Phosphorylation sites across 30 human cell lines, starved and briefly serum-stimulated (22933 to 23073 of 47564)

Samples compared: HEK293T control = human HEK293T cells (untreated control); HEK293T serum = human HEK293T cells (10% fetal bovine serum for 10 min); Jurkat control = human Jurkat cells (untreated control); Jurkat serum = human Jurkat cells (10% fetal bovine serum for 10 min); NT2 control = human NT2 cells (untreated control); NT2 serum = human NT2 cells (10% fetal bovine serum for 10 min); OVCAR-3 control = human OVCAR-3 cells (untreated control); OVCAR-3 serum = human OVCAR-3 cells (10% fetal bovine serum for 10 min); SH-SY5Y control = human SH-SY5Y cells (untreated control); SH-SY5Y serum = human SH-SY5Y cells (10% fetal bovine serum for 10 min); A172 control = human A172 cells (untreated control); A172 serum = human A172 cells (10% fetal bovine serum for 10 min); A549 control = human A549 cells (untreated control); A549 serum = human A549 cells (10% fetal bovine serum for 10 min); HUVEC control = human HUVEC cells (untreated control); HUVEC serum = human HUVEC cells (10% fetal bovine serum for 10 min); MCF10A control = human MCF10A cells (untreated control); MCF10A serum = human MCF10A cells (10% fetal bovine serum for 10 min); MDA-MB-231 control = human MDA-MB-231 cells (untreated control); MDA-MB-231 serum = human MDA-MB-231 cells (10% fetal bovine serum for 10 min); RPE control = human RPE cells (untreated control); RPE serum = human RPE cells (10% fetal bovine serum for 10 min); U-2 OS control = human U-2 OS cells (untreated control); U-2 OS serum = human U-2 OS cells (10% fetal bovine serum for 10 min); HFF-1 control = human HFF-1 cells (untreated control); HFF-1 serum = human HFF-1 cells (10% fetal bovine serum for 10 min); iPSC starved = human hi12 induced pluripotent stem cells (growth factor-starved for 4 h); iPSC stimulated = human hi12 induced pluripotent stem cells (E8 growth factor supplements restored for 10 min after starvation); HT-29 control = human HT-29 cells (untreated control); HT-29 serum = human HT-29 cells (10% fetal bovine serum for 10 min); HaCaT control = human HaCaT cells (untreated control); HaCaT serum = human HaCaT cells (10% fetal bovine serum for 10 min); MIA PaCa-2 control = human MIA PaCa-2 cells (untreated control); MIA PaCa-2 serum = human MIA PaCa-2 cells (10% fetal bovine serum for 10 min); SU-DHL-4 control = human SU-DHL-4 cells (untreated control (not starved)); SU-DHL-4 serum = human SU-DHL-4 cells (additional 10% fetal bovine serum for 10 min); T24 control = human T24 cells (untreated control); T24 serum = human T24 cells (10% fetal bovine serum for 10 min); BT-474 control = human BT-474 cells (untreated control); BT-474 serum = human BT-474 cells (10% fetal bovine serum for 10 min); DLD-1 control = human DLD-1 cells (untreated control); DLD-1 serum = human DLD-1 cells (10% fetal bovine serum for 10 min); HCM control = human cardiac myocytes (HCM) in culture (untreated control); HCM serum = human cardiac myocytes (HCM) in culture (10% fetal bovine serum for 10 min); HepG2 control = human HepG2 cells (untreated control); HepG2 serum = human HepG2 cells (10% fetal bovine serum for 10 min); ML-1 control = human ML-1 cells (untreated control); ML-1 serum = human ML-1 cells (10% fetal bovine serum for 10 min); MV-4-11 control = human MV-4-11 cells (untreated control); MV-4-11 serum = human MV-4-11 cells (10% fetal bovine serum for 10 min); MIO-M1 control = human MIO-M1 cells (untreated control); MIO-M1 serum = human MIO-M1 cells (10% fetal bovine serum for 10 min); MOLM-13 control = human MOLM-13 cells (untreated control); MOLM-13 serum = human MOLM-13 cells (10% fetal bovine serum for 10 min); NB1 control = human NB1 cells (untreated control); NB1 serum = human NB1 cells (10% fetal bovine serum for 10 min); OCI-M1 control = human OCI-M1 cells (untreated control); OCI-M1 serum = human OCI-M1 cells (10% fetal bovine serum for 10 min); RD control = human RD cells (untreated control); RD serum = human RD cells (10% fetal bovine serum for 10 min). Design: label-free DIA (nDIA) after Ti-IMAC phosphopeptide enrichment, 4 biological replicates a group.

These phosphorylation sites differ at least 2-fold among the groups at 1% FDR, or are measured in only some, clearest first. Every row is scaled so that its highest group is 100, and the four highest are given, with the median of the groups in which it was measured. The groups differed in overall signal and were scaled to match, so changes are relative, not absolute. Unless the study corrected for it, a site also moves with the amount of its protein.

Gene	Site	Accession	Levels
RAB14	Y99	P61106	A172 serum (100), A172 control (86), T24 control (34), HFF-1 control (34), median of 24 (7)
TSC1	S521	Q92574	HFF-1 control (100), RD serum (92), RD control (84), SU-DHL-4 serum (83), median of 60 (35)
DSP	S2000	P15924	MCF10A control (100), MCF10A serum (89), HaCaT control (10), HaCaT serum (8), median of 8 (1)
WAC	T293	Q9BTA9	BT-474 serum (100), NB1 serum (99), ML-1 serum (87), NB1 control (84), median of 58 (34)
SNRNP200	S42	O75643	MOLM-13 serum (100), MOLM-13 control (57), RD control (42), HUVEC control (37), median of 46 (15)
NAP1L4	T28	Q99733	NT2 control (100), NT2 serum (90), SH-SY5Y serum (36), iPSC starved (35), median of 10 (25)
SPINDOC	S308	Q9BUA3	NT2 control (100), NT2 serum (74), SH-SY5Y control (71), SH-SY5Y serum (66), median of 60 (32)
CNPY2	S55	Q9Y2B0	MOLM-13 control (100), MOLM-13 serum (94), ML-1 control (70), HepG2 serum (67), median of 16 (16)
NEK4	S377	P51957	ML-1 serum (100), MDA-MB-231 serum (58), HepG2 serum (51), OVCAR-3 serum (50), median of 20 (5)
PATJ	S978	Q8NI35	DLD-1 serum (100), MCF10A serum (36), DLD-1 control (34), OVCAR-3 serum (33), median of 8 (12)
KLRG2	T141	A4D1S0	BT-474 control (100), OVCAR-3 control (94), BT-474 serum (72), NT2 control (45), median of 12 (5)
ENO1	S27	P06733	HepG2 serum (100), MCF10A control (97), HepG2 control (93), A549 control (91), median of 60 (32)
CCDC9B	S387	Q6ZUT6	HaCaT control (100), U-2 OS control (93), U-2 OS serum (86), OVCAR-3 control (78), median of 24 (28)
SLC35E2B	S17	P0CK96	iPSC stimulated (100), BT-474 serum (69), iPSC starved (56), OVCAR-3 serum (55), median of 16 (23)
EPM2AIP1	S146	Q7L775	MDA-MB-231 serum (100), ML-1 control (59), NB1 control (58), MDA-MB-231 control (57), median of 42 (21)
RBM26	S496	Q5T8P6	OCI-M1 serum (100), OCI-M1 control (100), MOLM-13 control (74), MOLM-13 serum (58), median of 40 (15)
TNRC18	T1240	O15417	MCF10A serum (100), HaCaT control (90), A549 serum (84), T24 serum (68), median of 32 (33)
XPO4	S587	Q9C0E2	iPSC starved (100), DLD-1 control (75), MOLM-13 serum (74), MOLM-13 control (53), median of 30 (13)
PKN2	T121	Q16513	RD serum (100), U-2 OS serum (89), DLD-1 serum (81), MCF10A serum (81), median of 28 (28)
NCF1B	S321	A6NI72	SU-DHL-4 serum (100), SU-DHL-4 control (81), MOLM-13 control (22), MOLM-13 serum (20), median of 8 (4)
RASAL2	S893	Q9UJF2	HCM serum (100), OVCAR-3 serum (70), MIO-M1 serum (55), MIO-M1 control (49), median of 30 (24)
SIN3B	S740	O75182	HaCaT control (100), RD control (90), SH-SY5Y serum (87), SH-SY5Y control (87), median of 48 (38)
MARK3	S419	P27448	SU-DHL-4 control (100), MCF10A serum (85), MCF10A control (82), SU-DHL-4 serum (81), median of 60 (29)
CCDC6	S431	Q16204	A172 control (100), A172 serum (93), HT-29 serum (77), HT-29 control (76), median of 32 (35)
EIF6	S239	P56537	RPE control (100), RPE serum (80), HUVEC control (70), A549 control (70), median of 60 (32)
CCDC6	T427	Q16204	A172 control (100), A172 serum (93), HT-29 serum (77), HT-29 control (76), median of 32 (35)
SAMM50	S294	Q9Y512	HepG2 serum (100), HepG2 control (83), A549 control (57), MIA PaCa-2 control (56), median of 26 (15)
ERICH3	S48	Q5RHP9	SU-DHL-4 control (100), SU-DHL-4 serum (89), RPE serum (75), MIO-M1 serum (41), median of 14 (15)
VAPA	T217	Q9P0L0	HCM serum (100), HCM control (84), RD control (31), HUVEC control (28), median of 18 (13)
NFIX	S250	Q14938	HFF-1 serum (100), HCM serum (68), MIO-M1 serum (65), MIO-M1 control (33), median of 8 (20)
TRIOBP	Y1945	Q9H2D6	HCM control (100), HCM serum (63), HFF-1 control (48), HFF-1 serum (39), median of 14 (4)
DHX8	S460	Q14562	SH-SY5Y control (100), SH-SY5Y serum (92), HepG2 serum (90), HepG2 control (89), median of 60 (50)
LMOD1	S512	P29536	HFF-1 control (100), RPE control (16), HCM control (4), MIO-M1 control (2), median of 8 (2)
NAV1	S1260	Q8NEY1	HCM serum (100), HCM control (53), NB1 serum (15), RD serum (7), median of 6 (7)
PPP1R10	T256	Q96QC0	T24 control (100), HaCaT serum (81), BT-474 serum (79), A549 serum (69), median of 60 (43)
MAP4	S1073	P27816	HFF-1 control (100), HCM control (93), HCM serum (64), HFF-1 serum (63), median of 60 (18)
MTFR1L	S261	Q9H019	NB1 control (100), NB1 serum (90), T24 control (39), SH-SY5Y control (36), median of 30 (9)
SIPA1L3	S1433	O60292	RPE serum (100), ML-1 serum (79), OVCAR-3 control (75), OVCAR-3 serum (66), median of 18 (6)
ARHGEF40	S1193	Q8TER5	HCM serum (100), HCM control (85), HepG2 control (57), HepG2 serum (52), median of 20 (5)
LARP1	S90	Q6PKG0	MCF10A serum (100), MCF10A control (88), iPSC stimulated (83), MIA PaCa-2 serum (79), median of 60 (45)
ATG13	S361	O75143	SU-DHL-4 serum (100), MV-4-11 serum (95), OCI-M1 serum (94), MIO-M1 control (94), median of 60 (34)
SMCHD1	T1962	A6NHR9	DLD-1 control (100), MIO-M1 control (94), OCI-M1 control (91), BT-474 control (76), median of 32 (31)
SMG9	S451	Q9H0W8	MIO-M1 control (100), HCM serum (65), A172 control (58), MV-4-11 serum (56), median of 60 (33)
CABIN1	T1927	Q9Y6J0	MIA PaCa-2 serum (100), T24 serum (76), HaCaT serum (53), SU-DHL-4 control (39), median of 10 (5)
QSER1	S1211	Q2KHR3	iPSC starved (100), NT2 control (95), iPSC stimulated (95), A549 serum (94), median of 60 (36)
PMM1	S242	Q92871	RPE serum (100), MIO-M1 serum (61), HCM serum (54), RPE control (52), median of 30 (12)
THRAP3	S264	Q9Y2W1	MCF10A control (100), HepG2 control (97), HFF-1 control (82), RPE control (76), median of 60 (38)
GFI1	S108	Q99684	MV-4-11 serum (100), MOLM-13 control (88), MV-4-11 control (86), MOLM-13 serum (60), median of 6 (60)
ZSCAN29	S153	Q8IWY8	HT-29 control (100), HT-29 serum (94), HaCaT control (92), HaCaT serum (86), median of 60 (43)
MAST2	S290	Q6P0Q8	HFF-1 control (100), MIO-M1 control (74), RD control (70), RD serum (70), median of 60 (29)
KLC2	S582	Q9H0B6	MDA-MB-231 control (100), MDA-MB-231 serum (97), RPE control (94), MCF10A control (94), median of 60 (43)
FAM117A	S67	Q9C073	OCI-M1 serum (100), OCI-M1 control (100), OVCAR-3 control (65), SU-DHL-4 serum (63), median of 24 (38)
ITCH	S236	Q96J02	BT-474 serum (100), BT-474 control (62), HUVEC serum (60), HUVEC control (52), median of 18 (16)
SYNRG	S720	Q9UMZ2	NB1 control (100), NB1 serum (93), Jurkat control (90), Jurkat serum (88), median of 60 (36)
NES	S1347	P48681	RD serum (100), A172 serum (71), RD control (71), iPSC stimulated (66), median of 24 (11)
ZC3H4	S566	Q9UPT8	MV-4-11 control (100), MV-4-11 serum (97), BT-474 serum (91), ML-1 serum (81), median of 58 (48)
MADD	S709	Q8WXG6	NB1 serum (100), A172 control (98), A172 serum (94), MDA-MB-231 serum (88), median of 28 (44)
PARVB	S7	Q9HBI1	HUVEC control (100), HUVEC serum (97), A549 control (53), HCM control (51), median of 36 (25)
NOSIP	S138	Q9Y314	OCI-M1 serum (100), Jurkat control (94), Jurkat serum (82), HT-29 serum (71), median of 60 (39)
RGS3	S946	P49796	HUVEC control (100), RPE control (64), MIO-M1 control (59), A172 control (58), median of 36 (25)
SNAP23	T144	O00161	SU-DHL-4 serum (100), SU-DHL-4 control (32), OVCAR-3 serum (13), DLD-1 serum (12), median of 16 (8)
BCLAF3	S489	A2AJT9	HT-29 serum (100), BT-474 control (94), HT-29 control (90), NB1 control (87), median of 18 (26)
CNKSR2	S505	Q8WXI2	NB1 serum (100), NB1 control (88), A549 serum (80), A549 control (75), median of 14 (53)
ZC3H7B	S399	Q9UGR2	ML-1 control (100), RPE control (84), HFF-1 control (83), HUVEC control (68), median of 60 (31)
ZNF362	S410	Q5T0B9	SH-SY5Y serum (100), HaCaT control (98), SH-SY5Y control (93), RPE control (92), median of 60 (30)
MARK1	T613	Q9P0L2	SH-SY5Y control (100), NT2 control (89), SH-SY5Y serum (87), NT2 serum (82), median of 34 (37)
RNF19A	Y573	Q9NV58	A549 control (100), A549 serum (95), HepG2 control (46), MIO-M1 serum (39), median of 26 (17)
DCTN2	S320	Q13561	HCM control (100), HUVEC control (92), HCM serum (91), HUVEC serum (88), median of 58 (34)
ATRX	S1245	P46100	A549 control (100), SH-SY5Y control (98), SH-SY5Y serum (89), A549 serum (80), median of 58 (37)
MACC1	S74	Q6ZN28	HaCaT control (100), HaCaT serum (40), DLD-1 control (36), DLD-1 serum (30), median of 18 (14)
ARHGEF6	S613	Q15052	HFF-1 serum (100), MIO-M1 serum (74), MIO-M1 control (55), HFF-1 control (43), median of 14 (11)
PTK2	S893	Q05397	HT-29 serum (100), HT-29 control (87), T24 control (57), ML-1 serum (57), median of 46 (21)
CRYBG3	S2272	Q68DQ2	HFF-1 control (100), NB1 control (60), OVCAR-3 control (56), MIO-M1 control (49), median of 30 (15)
PRMT1	Y309	Q99873	MOLM-13 serum (100), MOLM-13 control (96), Jurkat control (11), A172 control (9), median of 24 (3)
SEPTIN8	S141	Q92599	MCF10A serum (100), MCF10A control (88), T24 serum (40), HUVEC control (34), median of 30 (11)
STMN1	S38	P16949	MIA PaCa-2 serum (100), Jurkat control (96), SH-SY5Y control (93), Jurkat serum (87), median of 60 (37)
SPECC1L	S922	Q69YQ0	HFF-1 serum (100), HCM serum (80), MIO-M1 serum (67), OVCAR-3 serum (61), median of 28 (31)
AKAP17A	S440	Q02040	DLD-1 serum (100), MIA PaCa-2 serum (88), HCM serum (83), HFF-1 serum (76), median of 28 (27)
SIK3	S866	Q9Y2K2	HCM serum (100), HFF-1 serum (77), HCM control (72), MIO-M1 serum (54), median of 60 (22)
IGF2R	S2354	P11717	MIO-M1 serum (100), HCM control (25), HCM serum (19), MIO-M1 control (9), median of 12 (5)
REEP4	S152	Q9H6H4	MCF10A control (100), MCF10A serum (100), HaCaT serum (97), HaCaT control (88), median of 60 (41)
CAVIN1	S56	Q6NZI2	HFF-1 control (100), HFF-1 serum (69), RPE control (16), MIO-M1 control (15), median of 20 (6)
PRR12	S176	Q9ULL5	MCF10A serum (100), MV-4-11 serum (76), MV-4-11 control (70), A549 serum (53), median of 28 (22)
PRKDC	T2603	P78527	SU-DHL-4 serum (100), SU-DHL-4 control (70), HepG2 control (50), MIA PaCa-2 serum (45), median of 24 (30)
EEPD1	S21	Q7L9B9	MIO-M1 serum (100), HFF-1 control (56), HFF-1 serum (44), ML-1 control (43), median of 38 (14)
SPTBN2	S772	O15020	A172 serum (100), A172 control (100), OVCAR-3 control (35), OVCAR-3 serum (33), median of 10 (18)
MACIR	S167	Q96GV9	T24 serum (100), BT-474 serum (97), iPSC starved (95), BT-474 control (86), median of 58 (34)
GPBP1L1	S292	Q9HC44	OCI-M1 serum (100), HepG2 serum (72), OCI-M1 control (69), BT-474 serum (63), median of 60 (28)
GIT2	S421	Q14161	SU-DHL-4 serum (100), Jurkat serum (91), MV-4-11 serum (54), MOLM-13 serum (52), median of 34 (28)
AGGF1	S7	Q8N302	Jurkat control (100), Jurkat serum (88), MIA PaCa-2 serum (66), MIA PaCa-2 control (57), median of 58 (22)
ARHGAP32	S572	A7KAX9	DLD-1 serum (100), DLD-1 control (65), HaCaT serum (37), HaCaT control (32), median of 18 (5)
HSF1	S303 and/or S307	Q00613	MIA PaCa-2 control (100), MOLM-13 control (75), MIA PaCa-2 serum (70), ML-1 serum (68), median of 60 (32)
CCM2	S384	Q9BSQ5	HFF-1 control (100), HFF-1 serum (93), HCM serum (80), MIO-M1 control (79), median of 60 (31)
SLC2A14	T256	Q8TDB8	iPSC stimulated (100), HepG2 serum (91), HepG2 control (89), NT2 serum (84), median of 12 (43)
ATG2A	T1403	Q2TAZ0	BT-474 control (100), BT-474 serum (89), HEK293T control (30), OVCAR-3 serum (24), median of 14 (12)
SERBP1	S53	Q8NC51	Jurkat control (100), Jurkat serum (76), SU-DHL-4 control (70), SU-DHL-4 serum (70), median of 42 (16)
TMEM119	S131	Q4V9L6	HFF-1 serum (100), HFF-1 control (77), MIO-M1 serum (32), HCM serum (8), median of 8 (8)
CDC7	S490	O00311	iPSC stimulated (100), iPSC starved (71), NT2 control (70), SH-SY5Y control (67), median of 24 (33)
HIVEP2	S412	P31629	NB1 control (100), RD serum (56), RD control (53), OCI-M1 control (39), median of 28 (18)
BAZ2B	T2014	Q9UIF8	MV-4-11 serum (100), MV-4-11 control (88), MOLM-13 control (65), MOLM-13 serum (54), median of 36 (7)
MAML1	S314	Q92585	iPSC starved (100), iPSC stimulated (74), HEK293T control (73), HEK293T serum (68), median of 60 (28)
ZNF106	S864	Q9H2Y7	iPSC stimulated (100), iPSC starved (89), NT2 serum (44), NT2 control (36), median of 20 (9)
ATF7IP	S852	Q6VMQ6	NT2 control (100), iPSC stimulated (77), NT2 serum (74), iPSC starved (65), median of 58 (22)
WIZ	S996	O95785	BT-474 serum (100), NT2 control (73), BT-474 control (72), HEK293T control (68), median of 60 (34)
SRRM2	S1648	Q9UQ35	MIA PaCa-2 control (100), MIA PaCa-2 serum (94), NT2 control (82), NT2 serum (71), median of 60 (27)
PRKAB1	S108	Q9Y478	HFF-1 serum (100), HFF-1 control (85), HUVEC serum (83), MIO-M1 serum (81), median of 60 (27)
ZNF263	S166	O14978	NT2 control (100), iPSC starved (76), Jurkat control (70), SU-DHL-4 control (67), median of 50 (21)
SLC2A1	S473	P11166	HepG2 serum (100), HepG2 control (89), RPE serum (47), RPE control (25), median of 14 (12)
LMNA	S525	P02545	HCM control (100), MIO-M1 control (97), HFF-1 control (72), MIO-M1 serum (72), median of 40 (14)
USP11	S952	P51784	iPSC stimulated (100), NT2 serum (80), SU-DHL-4 serum (76), SH-SY5Y serum (69), median of 44 (21)
MYO9A	S1317	B2RTY4	ML-1 serum (100), HFF-1 serum (89), MIO-M1 serum (80), RPE serum (80), median of 60 (29)
DPH2	S456	Q9BQC3	SH-SY5Y serum (100), HEK293T serum (81), SH-SY5Y control (71), HT-29 serum (70), median of 48 (20)
DYNC1H1	S70	Q14204	Jurkat serum (100), MIO-M1 control (88), ML-1 control (82), ML-1 serum (73), median of 24 (26)
PTCH1	S1197	Q13635	NB1 serum (100), NB1 control (90), SU-DHL-4 serum (82), NT2 serum (74), median of 24 (17)
LAD1	S123	O00515	HaCaT control (100), MCF10A serum (70), HaCaT serum (61), MCF10A control (57), median of 18 (26)
SOX11	S332	P35716	SH-SY5Y serum (100), SH-SY5Y control (100), NB1 serum (51), NB1 control (46), median of 16 (14)
CSNK1G3	T421	Q9Y6M4	MCF10A serum (100), MDA-MB-231 serum (93), DLD-1 control (85), DLD-1 serum (80), median of 16 (24)
FLNB	T21	O75369	MOLM-13 serum (100), HUVEC serum (91), HUVEC control (89), MOLM-13 control (84), median of 18 (38)
CDC26	S82	Q8NHZ8	MOLM-13 serum (100), HepG2 control (97), MOLM-13 control (97), HCM control (96), median of 60 (32)
NBN	S615	O60934	U-2 OS serum (100), SU-DHL-4 serum (72), U-2 OS control (65), OCI-M1 control (61), median of 30 (9)
TMEM119	S185	Q4V9L6	SH-SY5Y control (100), SH-SY5Y serum (84), HFF-1 serum (52), MIO-M1 control (34), median of 10 (7)
ULK1	S469	O75385	RPE control (100), A172 control (99), MIO-M1 control (82), A172 serum (78), median of 60 (33)
TRAF3IP1	S476	Q8TDR0	HCM serum (100), HCM control (90), A172 control (77), A172 serum (71), median of 60 (37)
YAP1	S109	P46937	HFF-1 control (100), HCM control (93), HCM serum (92), T24 control (74), median of 48 (26)
GOLGB1	S869	Q14789	SU-DHL-4 control (100), SU-DHL-4 serum (70), OCI-M1 serum (46), OCI-M1 control (31), median of 8 (8)
TMEM209	S98	Q96SK2	HepG2 serum (100), HepG2 control (99), ML-1 control (90), U-2 OS control (88), median of 60 (40)
SIPA1L3	S317	O60292	OVCAR-3 control (100), OVCAR-3 serum (73), T24 serum (49), T24 control (47), median of 16 (8)
DCTN1	S1180	Q14203	NB1 control (100), MDA-MB-231 control (92), MDA-MB-231 serum (90), NB1 serum (88), median of 14 (72)
SNAP23	S110	O00161	HUVEC control (100), HUVEC serum (82), OCI-M1 serum (58), OCI-M1 control (53), median of 60 (28)
KRBA1	S177	A5PL33	Jurkat control (100), Jurkat serum (92), HEK293T control (63), SH-SY5Y control (44), median of 24 (14)
KDM3B	S7	Q7LBC6	SU-DHL-4 control (100), SU-DHL-4 serum (78), MIA PaCa-2 control (<1), MIA PaCa-2 serum (<1)
COL17A1	S61	Q9UMD9	MCF10A control (100), HaCaT control (85), HaCaT serum (57), MCF10A serum (51), median of 8 (10)
TTC3	S1009	P53804	HT-29 serum (100), OVCAR-3 serum (97), OVCAR-3 control (73), HaCaT serum (65), median of 30 (19)
LARP4B	S601	Q92615	HT-29 control (100), HT-29 serum (89), HaCaT control (88), MCF10A control (87), median of 60 (48)
ELF2	S363	Q15723	T24 control (100), T24 serum (67), OCI-M1 serum (56), HEK293T control (55), median of 54 (16)
GPATCH2L	S447	Q9NWQ4	HepG2 serum (100), HepG2 control (97), iPSC stimulated (88), MIA PaCa-2 serum (87), median of 60 (38)
EXO1	S610	Q9UQ84	Jurkat serum (100), Jurkat control (80), OCI-M1 control (59), HEK293T serum (49), median of 30 (23)
MED1	S1156	Q15648	SU-DHL-4 control (100), BT-474 control (91), BT-474 serum (89), SU-DHL-4 serum (87), median of 60 (43)
INPP5D	T963	Q92835	OCI-M1 serum (100), OCI-M1 control (87), SU-DHL-4 control (64), SU-DHL-4 serum (55), median of 16 (26)
SHANK3	S1048	Q9BYB0	HUVEC serum (100), HUVEC control (55), NB1 serum (<1), NB1 control (<1), median of 6 (<1)
CCDC86	S47	Q9H6F5	A549 control (100), A549 serum (96), Jurkat serum (89), Jurkat control (87), median of 60 (36)